Proteome time course of untreated human A375 melanoma and HCT116 colon cancer cells over 48 hours [1-202 of 3239]

Two human cancer cell lines, A375 melanoma and HCT116 colorectal carcinoma, were seeded a day ahead and then grown without any treatment. Cells were harvested at the start and every 12 hours up to 48 hours. Over this time the cultures become denser and use up their medium, so the series shows how much a proteome drifts with growth alone. Such drift matters in drug studies, where it can be mistaken for a treatment effect unless controls are matched in time.

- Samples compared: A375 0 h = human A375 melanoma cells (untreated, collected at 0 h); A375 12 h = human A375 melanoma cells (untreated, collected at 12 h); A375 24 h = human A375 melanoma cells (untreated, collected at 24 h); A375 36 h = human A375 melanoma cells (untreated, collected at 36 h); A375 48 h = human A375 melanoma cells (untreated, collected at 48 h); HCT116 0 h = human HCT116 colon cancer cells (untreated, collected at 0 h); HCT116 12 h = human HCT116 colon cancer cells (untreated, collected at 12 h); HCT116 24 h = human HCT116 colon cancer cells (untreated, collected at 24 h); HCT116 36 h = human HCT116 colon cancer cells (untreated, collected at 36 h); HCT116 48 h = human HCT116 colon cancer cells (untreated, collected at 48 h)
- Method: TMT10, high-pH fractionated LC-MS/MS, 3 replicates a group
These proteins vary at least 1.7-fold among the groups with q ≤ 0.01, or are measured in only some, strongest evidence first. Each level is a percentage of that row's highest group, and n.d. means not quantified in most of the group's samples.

symbol	accession	protein	A375 0 h	A375 12 h	A375 24 h	A375 36 h	A375 48 h	HCT116 0 h	HCT116 12 h	HCT116 24 h	HCT116 36 h	HCT116 48 h
MT1E	P04732	Metallothionein-1E	<1	<1	<1	<1	2	80	3	100	5	43
PCGF3	Q3KNV8	Polycomb group RING finger protein 3	42	33	2	5	4	100	<1	<1	10	2
MAGEA4	P43358	Melanoma-associated antigen 4	62	98	39	100	35	4	5	3	3	3
SERPINB5	P36952	Serpin B5	16	14	10	11	12	92	93	94	89	100
KRT18	P05783	Keratin, type I cytoskeletal 18	6	5	5	5	6	94	55	100	44	70
KRT8	P05787	Keratin, type II cytoskeletal 8	7	6	6	6	8	94	68	100	63	82
PAGE2/PAGE2B	Q7Z2X7	P antigen family member 2	45	30	33	64	100	4	2	4	3	3
MAGEB2	O15479	Melanoma-associated antigen B2	9	9	9	9	9	57	74	100	55	85
RAB3B	P20337	Ras-related protein Rab-3B	10	10	9	10	10	83	89	100	96	99
F2RL1	P55085	Proteinase-activated receptor 2	8	8	9	10	12	79	87	100	97	95
IL13RA2	Q14627	Interleukin-13 receptor subunit alpha-2	54	55	62	100	58	8	8	6	7	7
ALDH1A2	O94788	Retinal dehydrogenase 2	85	86	86	94	100	9	6	4	6	5
ANXA3	P12429	Annexin A3	5	4	4	4	6	63	57	100	44	72
ANPEP	P15144	Aminopeptidase N	81	91	98	100	97	16	12	11	11	12
NES	P48681	Nestin	100	100	69	93	77	12	13	10	11	11
VIM	P08670	Vimentin	76	88	75	100	71	8	8	4	4	4
OCLN	Q16625	Occludin	10	11	10	11	12	67	88	100	96	93
GSN	P06396	Gelsolin	44	41	52	100	70	12	14	10	11	12
RBP1	P09455	Retinol-binding protein 1	13	11	10	10	11	81	84	100	88	96
HLA-DPA1	P20036	HLA class II histocompatibility antigen, DP alpha 1 chain	67	78	97	100	95	10	8	6	6	6
SNCA	P37840	Alpha-synuclein	54	56	68	80	100	9	7	8	9	12
ESRP1	Q6NXG1	Epithelial splicing regulatory protein 1	12	11	9	10	11	68	71	87	96	100
ISG20	Q96AZ6	Interferon-stimulated gene 20 kDa protein	29	35	56	77	100	11	9	9	8	9
CT45A3/CT45A1/CT45A7/…	Q8NHU0	Cancer/testis antigen family 45 member A3	100	100	84	92	83	12	7	6	6	6
KITLG	P21583	Kit ligand	19	12	8	8	9	62	65	67	78	100
CBS	P35520	Cystathionine beta-synthase	85	80	94	100	98	21	19	16	17	17
MAGEA10	P43363	Melanoma-associated antigen 10	70	69	78	85	100	6	6	5	6	5
GBP2	P32456	Guanylate-binding protein 2	41	39	53	70	100	15	11	11	12	12
CAPS	Q13938	Calcyphosin	69	69	85	100	96	14	12	12	12	13
CDH3	P22223	Cadherin-3	13	12	11	11	12	66	71	86	73	100
HDGFL3	Q9Y3E1	Hepatoma-derived growth factor-related protein 3	74	74	74	77	100	9	6	6	6	7
PLEK2	Q9NYT0	Pleckstrin-2	15	12	11	10	13	80	88	100	86	76
GBP1	P32455	Guanylate-binding protein 1	58	59	68	78	100	15	13	14	15	14
SOX5	F5H0I3	SRY-box transcription factor 5	58	65	77	85	100	16	11	9	9	9
CDH2	P19022	Cadherin-2	82	93	96	100	93	26	21	15	15	16
ITGA1	P56199	Integrin alpha-1	48	48	57	71	100	15	13	12	13	14
RMDN2	Q96LZ7	Regulator of microtubule dynamics protein 2	100	40	1	7	4	38	12	2	3	3
GMDS	O60547	GDP-mannose 4,6 dehydratase	65	71	85	93	100	17	14	16	17	15
TUSC3	Q13454	Dolichyl-diphosphooligosaccharide--protein glycosyltransferase subunit TUSC3	85	85	87	88	100	13	12	10	10	12
CCDC92	Q53HC0	Coiled-coil domain-containing protein 92	100	63	4	11	7	100	66	7	12	5
SPINT2	O43291	Kunitz-type protease inhibitor 2	14	13	9	11	12	96	100	97	90	81
TNC	P24821	Tenascin	82	82	91	97	100	18	18	14	15	14
MAP7	Q14244	Ensconsin	16	17	15	16	18	80	88	97	99	100
EZR	P15311	Ezrin	11	10	10	9	11	78	44	100	36	64
F11R	Q9Y624	Junctional adhesion molecule A	11	11	12	12	15	61	73	95	92	100
PLP1	P60201	Myelin proteolipid protein	45	64	97	100	99	13	10	9	9	11
ADIRF	Q15847	Adipogenesis regulatory factor	4	4	3	5	7	100	86	96	60	53
SOX10	P56693	Transcription factor SOX-10	75	81	83	100	88	6	6	6	6	6
CRABP2	P29373	Cellular retinoic acid-binding protein 2	9	10	9	9	11	57	55	64	67	100
CD74	P04233	HLA class II histocompatibility antigen gamma chain	98	100	93	97	88	13	13	14	14	14
PDCD4	Q53EL6	Programmed cell death protein 4	37	52	71	84	100	18	18	22	25	38
KRT19	P08727	Keratin, type I cytoskeletal 19	9	9	6	7	8	82	42	100	39	71
HOOK1	Q9UJC3	Protein Hook homolog 1	17	16	13	12	13	82	82	86	91	100
H1-5	P16401	Histone H1.5	48	88	11	100	9	2	5	2	2	2
MAPT	P10636	Microtubule-associated protein tau	15	14	15	15	18	57	60	73	84	100
NNMT	P40261	Nicotinamide N-methyltransferase	81	75	89	90	100	19	17	14	14	14
SOD3	P08294	Extracellular superoxide dismutase [Cu-Zn]	22	18	24	37	100	11	6	6	6	6
KRT7	P08729	Keratin, type II cytoskeletal 7	13	10	8	8	10	96	88	100	81	61
SPINT1	O43278	Kunitz-type protease inhibitor 1	13	12	11	12	16	76	85	92	93	100
MSH3	P20585	DNA mismatch repair protein Msh3	100	98	97	96	100	32	29	19	20	19
PDE3A	Q14432	cGMP-inhibited 3',5'-cyclic phosphodiesterase 3A	15	19	35	54	100	9	9	10	9	10
CDCP1	Q9H5V8	CUB domain-containing protein 1	24	19	17	21	25	88	96	100	90	95
H1-3	P16402	Histone H1.3	76	96	80	100	87	6	10	6	7	6
CEMIP2	Q9UHN6	Cell surface hyaluronidase CEMIP2	76	79	93	95	100	21	19	17	18	19
SNCG	O76070	Gamma-synuclein	6	13	6	13	9	55	58	57	72	100
HAPLN1	P10915	Hyaluronan and proteoglycan link protein 1	56	61	70	82	100	25	18	15	14	14
ACSL5	Q9ULC5	Long-chain-fatty-acid--CoA ligase 5	20	16	13	13	15	88	87	86	89	100
BCAT1	P54687	Branched-chain-amino-acid aminotransferase, cytosolic	85	85	93	100	90	18	13	12	12	11
VCAN	P13611	Versican core protein	19	18	14	17	18	92	100	97	96	88
EIF1AY	O14602	Eukaryotic translation initiation factor 1A, Y-chromosomal	12	11	14	12	14	88	100	93	92	69
LOXL4	Q96JB6	Lysyl oxidase homolog 4	22	27	45	65	100	18	13	11	11	10
TUBA4A	P68366	Tubulin alpha-4A chain	19	15	10	10	13	100	99	100	81	92
CTSZ	Q9UBR2	Cathepsin Z	29	35	53	100	43	14	19	20	21	23
LPXN	O60711	Leupaxin	100	97	83	77	76	18	14	11	13	14
SLC26A2	P50443	Sulfate transporter	46	57	80	100	89	9	11	12	12	13
DSP	P15924	Desmoplakin	24	21	17	18	19	82	78	92	87	100
FST	P19883	Follistatin	100	77	86	91	96	11	11	12	13	13
STK39	Q9UEW8	STE20/SPS1-related proline-alanine-rich protein kinase	18	17	16	17	19	83	88	98	89	100
CA2	P00918	Carbonic anhydrase 2	8	10	8	10	11	58	67	74	82	100
LLGL2	Q6P1M3	LLGL scribble cell polarity complex component 2	22	20	17	18	20	83	87	87	89	100
GRHL2	Q6ISB3	Grainyhead-like protein 2 homolog	19	18	16	17	18	56	64	80	87	100
FBXO2	Q9UK22	F-box only protein 2	23	17	13	17	18	63	61	64	74	100
SCCPDH	Q8NBX0	Saccharopine dehydrogenase-like oxidoreductase	62	66	82	99	100	16	15	11	11	12
HLA-DQA1	P01909	HLA class II histocompatibility antigen, DQ alpha 1 chain	59	62	82	92	100	16	12	11	9	9
TRAF1	Q13077	TNF receptor-associated factor 1	33	37	43	61	100	17	14	12	11	11
OCIAD2	Q56VL3	OCIA domain-containing protein 2	17	16	14	14	15	90	86	86	92	100
NNT	Q13423	NAD(P) transhydrogenase, mitochondrial	70	75	85	88	100	17	15	14	15	14
GNAO1	P09471	Guanine nucleotide-binding protein G(o) subunit alpha	55	67	82	86	100	12	13	13	13	13
MYO5C	Q9NQX4	Unconventional myosin-Vc	23	23	24	25	29	88	92	100	100	99
SMPDL3B	Q92485	Acid sphingomyelinase-like phosphodiesterase 3b	14	13	11	11	15	57	64	79	87	100
RAC2	P15153	Ras-related C3 botulinum toxin substrate 2	10	11	12	12	12	88	89	95	96	100
MEOX2	P50222	Homeobox protein MOX-2	29	45	77	82	100	5	5	6	6	7
PKP3	Q9Y446	Plakophilin-3	25	24	22	21	23	81	85	89	90	100
SPART	Q8N0X7	Spartin	95	98	100	94	90	16	16	16	17	16
DSG2	Q14126	Desmoglein-2	24	24	21	20	22	75	87	93	90	100
LMCD1	Q9NZU5	LIM and cysteine-rich domains protein 1	68	73	80	85	100	23	21	18	18	19
LHPP	Q9H008	Phospholysine phosphohistidine inorganic pyrophosphate phosphatase	16	15	17	21	31	60	61	68	78	100
STMN3	Q9NZ72	Stathmin-3	10	12	9	12	12	82	90	100	96	75
MCAM	P43121	Cell surface glycoprotein MUC18	78	77	81	89	100	26	25	24	23	22
GPRC5C	Q9NQ84	G-protein coupled receptor family C group 5 member C	13	12	12	13	15	44	49	66	82	100
FAT1	Q14517	Protocadherin Fat 1	34	31	26	26	25	80	85	88	93	100
MAPK8IP3	Q9UPT6	C-Jun-amino-terminal kinase-interacting protein 3	87	69	5	12	9	100	52	8	18	9
DEPTOR	Q8TB45	DEP domain-containing mTOR-interacting protein	16	22	41	65	100	13	12	15	16	24
EEF1A2	Q05639	Elongation factor 1-alpha 2	9	8	9	10	14	75	62	100	63	90
COL19A1	Q14993	Collagen alpha-1(XIX) chain	59	54	64	75	100	13	12	13	12	13
PKP2	Q99959	Plakophilin-2	19	18	18	19	20	71	83	90	95	100
LSR	Q86X29	Lipolysis-stimulated lipoprotein receptor	20	17	17	17	19	85	93	95	96	100
TOR4A	Q9NXH8	Torsin-4A	19	19	17	22	21	94	100	96	85	75
ITGB3	P05106	Integrin beta-3	32	45	66	82	100	6	5	6	7	6
CRIP2	P52943	Cysteine-rich protein 2	44	56	83	100	94	15	14	14	16	20
TCF25	Q9BQ70	Ribosome quality control complex subunit TCF25	22	23	24	25	28	88	91	100	100	97
PSTPIP2	Q9H939	Proline-serine-threonine phosphatase-interacting protein 2	33	21	14	15	16	100	90	84	86	85
ISG15	P05161	Ubiquitin-like protein ISG15	17	19	23	24	25	85	91	94	89	100
SLC16A3	O15427	Monocarboxylate transporter 4	9	8	7	8	9	100	81	100	80	89
ASMTL	O95671	Probable bifunctional dTTP/UTP pyrophosphatase/methyltransferase protein	30	28	21	23	24	78	80	85	90	100
HLA-DRB1	P01911	HLA class II histocompatibility antigen, DRB1 beta chain	60	83	53	100	52	7	9	5	4	5
STXBP2	Q15833	Syntaxin-binding protein 2	30	28	18	19	19	87	90	83	92	100
HLA-DRA	P01903	HLA class II histocompatibility antigen, DR alpha chain	82	87	87	100	96	22	17	15	13	15
S100A1	P23297	Protein S100-A1	64	52	44	77	100	3	3	5	4	6
EPHA3	P29320	Ephrin type-A receptor 3	56	60	74	84	100	22	19	19	19	23
GNE	Q9Y223	Bifunctional UDP-N-acetylglucosamine 2-epimerase/N-acetylmannosamine kinase	69	73	92	100	74	22	20	18	19	19
FRMD4A	Q9P2Q2	FERM domain-containing protein 4A	50	57	80	89	100	20	18	16	17	17
COPZ2	Q9P299	Coatomer subunit zeta-2	67	73	75	95	100	15	14	13	12	13
ABLIM1	O14639	Actin-binding LIM protein 1	27	23	21	22	23	84	83	90	95	100
RPS4Y1	P22090	Small ribosomal subunit protein eS4, Y isoform 1	23	23	19	18	19	94	94	100	98	88
OBSL1	O75147	Obscurin-like protein 1	98	100	98	87	72	28	25	19	18	20
SOX9	P48436	Transcription factor SOX-9	20	18	17	17	16	89	95	96	100	96
MAP2K6	P52564	Dual specificity mitogen-activated protein kinase kinase 6	71	72	85	88	100	28	23	15	16	17
MAOB	P27338	Amine oxidase [flavin-containing] B	31	23	16	17	18	97	90	100	94	96
PALLD	Q8WX93	Palladin	26	24	22	23	24	89	96	100	92	85
CSPG4	Q6UVK1	Chondroitin sulfate proteoglycan 4	47	52	65	91	100	19	18	15	16	17
ELMO1	Q92556	Engulfment and cell motility protein 1	80	77	89	90	100	29	25	22	22	22
PDLIM4	P50479	PDZ and LIM domain protein 4	85	84	93	97	100	21	20	17	16	15
TFPI2	P48307	Tissue factor pathway inhibitor 2	100	93	81	85	94	15	13	11	12	11
AREG	P15514	Amphiregulin	12	12	11	12	15	100	88	76	69	74
CPOX	P36551	Oxygen-dependent coproporphyrinogen-III oxidase, mitochondrial	19	18	20	20	21	63	67	80	78	100
ARHGEF6	Q15052	Rho guanine nucleotide exchange factor 6	38	44	57	77	100	20	18	18	19	22
GSPT2	Q8IYD1	Eukaryotic peptide chain release factor GTP-binding subunit ERF3B	79	88	99	99	100	21	19	17	17	17
LOXL3	P58215	Lysyl oxidase homolog 3	98	88	85	96	100	33	28	24	23	23
LRBA	P50851	Lipopolysaccharide-responsive and beige-like anchor protein	26	21	19	19	20	83	85	90	95	100
MAGEA1	P43355	Melanoma-associated antigen 1	94	100	100	88	83	17	18	18	19	19
TNS4	Q8IZW8	Tensin-4	21	21	22	21	22	88	100	77	78	78
DIRAS1	O95057	GTP-binding protein Di-Ras1	19	20	23	26	32	75	81	88	94	100
LAD1	O00515	Ladinin-1	24	21	21	24	28	98	95	100	95	88
MDK	P21741	Midkine	14	19	28	34	45	31	40	54	72	100
EPS8L2	Q9H6S3	Epidermal growth factor receptor kinase substrate 8-like protein 2	29	24	19	21	24	90	83	89	93	100
PHF14	O94880	PHD finger protein 14	87	89	97	94	100	20	16	13	14	16
AKAP12	Q02952	A-kinase anchor protein 12	26	23	24	30	35	100	65	87	54	61
ZNF185	O15231	Zinc finger protein 185	20	20	21	19	20	81	87	100	99	98
AP1M2	Q9Y6Q5	AP-1 complex subunit mu-2	31	19	17	17	18	90	80	85	91	100
AKT3	Q9Y243	RAC-gamma serine/threonine-protein kinase	83	84	97	100	96	29	25	15	15	15
RLBP1	P12271	Retinaldehyde-binding protein 1	71	70	79	93	100	18	18	16	15	16
IGF2BP1	Q9NZI8	Insulin-like growth factor 2 mRNA-binding protein 1	72	89	74	100	77	12	13	11	12	11
SETX	Q7Z333	Probable helicase senataxin	21	22	20	20	20	82	86	90	96	100
SORL1	Q92673	Sortilin-related receptor	31	27	19	21	22	78	79	82	89	100
ARHGAP29	Q52LW3	Rho GTPase-activating protein 29	28	24	21	22	23	99	100	93	85	73
ZMYM2	Q9UBW7	Zinc finger MYM-type protein 2	69	74	81	88	100	22	21	17	18	18
EVPL	Q92817	Envoplakin	27	23	23	21	23	75	78	74	83	100
MAGEA2	P43356	Melanoma-associated antigen 2	81	93	100	78	56	16	21	21	18	18
TMX4	Q9H1E5	Thioredoxin-related transmembrane protein 4	92	98	100	96	85	26	26	22	22	24
TYMP	P19971	Thymidine phosphorylase	18	20	19	18	20	89	85	88	91	100
SORCS1	Q8WY21	VPS10 domain-containing receptor SorCS1	27	33	57	72	100	17	17	15	15	13
PYCR1	P32322	Pyrroline-5-carboxylate reductase 1, mitochondrial	23	23	25	26	30	82	89	92	94	100
STOM	P27105	Stomatin	70	79	91	100	91	15	15	17	16	16
FLNC	Q14315	Filamin-C	22	21	19	18	21	100	95	95	86	77
CLDN4	O14493	Claudin-4	11	13	16	17	14	30	46	96	82	100
PCBD1	P61457	Pterin-4-alpha-carbinolamine dehydratase	17	19	19	19	19	76	90	93	100	97
SHISA2	Q6UWI4	Protein shisa-2 homolog	63	76	100	97	89	9	12	13	7	10
STAT5B	P51692	Signal transducer and activator of transcription 5B	61	60	73	80	100	25	21	15	15	16
CCN2	P29279	CCN family member 2	100	64	45	29	21	44	31	25	22	18
CBR1	P16152	Carbonyl reductase [NADPH] 1	83	96	67	100	65	16	16	13	13	12
DCXR	Q7Z4W1	L-xylulose reductase	29	29	28	29	32	88	93	97	93	100
INHBA	P08476	Inhibin beta A chain	24	25	38	57	100	12	13	13	13	15
SAFB2	Q14151	Scaffold attachment factor B2	87	100	83	84	82	22	21	21	20	20
TFAP2C	Q92754	Transcription factor AP-2 gamma	91	100	90	78	70	20	18	19	20	21
ACADS	P16219	Short-chain specific acyl-CoA dehydrogenase, mitochondrial	13	14	17	18	24	59	62	65	75	100
PDE1C	Q14123	Dual specificity calcium/calmodulin-dependent 3',5'-cyclic nucleotide phosphodiesterase 1C	100	88	92	79	77	24	17	17	17	17
MLH1	P40692	DNA mismatch repair protein Mlh1	100	97	94	82	80	31	24	18	19	21
SCD	O00767	Stearoyl-CoA desaturase	14	18	37	34	27	25	35	65	91	100
PPP3CA	Q08209	Protein phosphatase 3 catalytic subunit alpha	27	29	31	31	35	79	79	100	75	100
SYNM	O15061	Synemin	89	93	99	98	100	28	24	22	22	23
MYO5B	Q9ULV0	Unconventional myosin-Vb	25	21	21	20	21	82	88	94	99	100
IFI16	Q16666	Gamma-interferon-inducible protein 16	77	71	86	100	95	15	13	9	9	9
PRXL2A	Q9BRX8	Peroxiredoxin-like 2A	64	62	75	82	100	23	15	15	15	17
S100A14	Q9HCY8	Protein S100-A14	12	10	9	10	11	100	99	90	85	93
L1RE1	Q9UN81	LINE-1 retrotransposable element ORF1 protein	72	82	100	98	95	23	23	22	22	22
SORBS2	O94875	Sorbin and SH3 domain-containing protein 2	84	96	100	97	91	30	26	25	27	28
MIS18A	Q9NYP9	Protein Mis18-alpha	49	46	35	24	20	90	100	95	91	70
TGM2	P21980	Protein-glutamine gamma-glutamyltransferase 2	89	87	92	100	88	25	23	21	21	24
NUP210	Q8TEM1	Nuclear pore membrane glycoprotein 210	23	21	21	25	32	77	82	87	93	100
EHD3	Q9NZN3	EH domain-containing protein 3	87	90	100	97	88	29	26	19	19	19
THBS1	P07996	Thrombospondin-1	100	91	65	49	42	24	25	19	19	17
ETFDH	Q16134	Electron transfer flavoprotein-ubiquinone oxidoreductase, mitochondrial	56	40	19	24	25	100	32	17	25	22
ALCAM	Q13740	CD166 antigen	26	25	20	19	22	79	89	94	97	100
LAMB1	P07942	Laminin subunit beta-1	72	80	74	100	79	22	22	21	24	26
ODC1	P11926	Ornithine decarboxylase	34	26	18	15	15	100	89	80	60	37
EPPK1	P58107	Epiplakin	30	22	18	18	20	75	69	79	84	100
ITPRID2	P28290	Protein ITPRID2	26	28	31	35	48	100	90	99	88	100
C4orf33	Q8N1A6	UPF0462 protein C4orf33	20	21	17	19	21	62	59	65	80	100
ST14	Q9Y5Y6	Suppressor of tumorigenicity 14 protein	21	19	19	19	22	88	95	99	96	100
CKB	P12277	Creatine kinase B-type	16	17	15	17	17	87	95	100	78	96
SLC38A5	Q8WUX1	Sodium-coupled neutral amino acid transporter 5	20	20	17	18	20	82	100	99	99	84

The largest differences follow cell-line identity: epithelial proteins such as keratins 8 and 18, occludin, cadherin-3 and ESRP1 are high in HCT116, while vimentin, nestin and cancer-testis antigens such as MAGEA4, MAGEA10 and CT45 family members are high in A375. Within A375, the interferon-inducible proteins ISG20 and GBP2 rise over the 48 hours, most steeply after 12 hours. This suggests an innate immune-type response develops as the culture ages.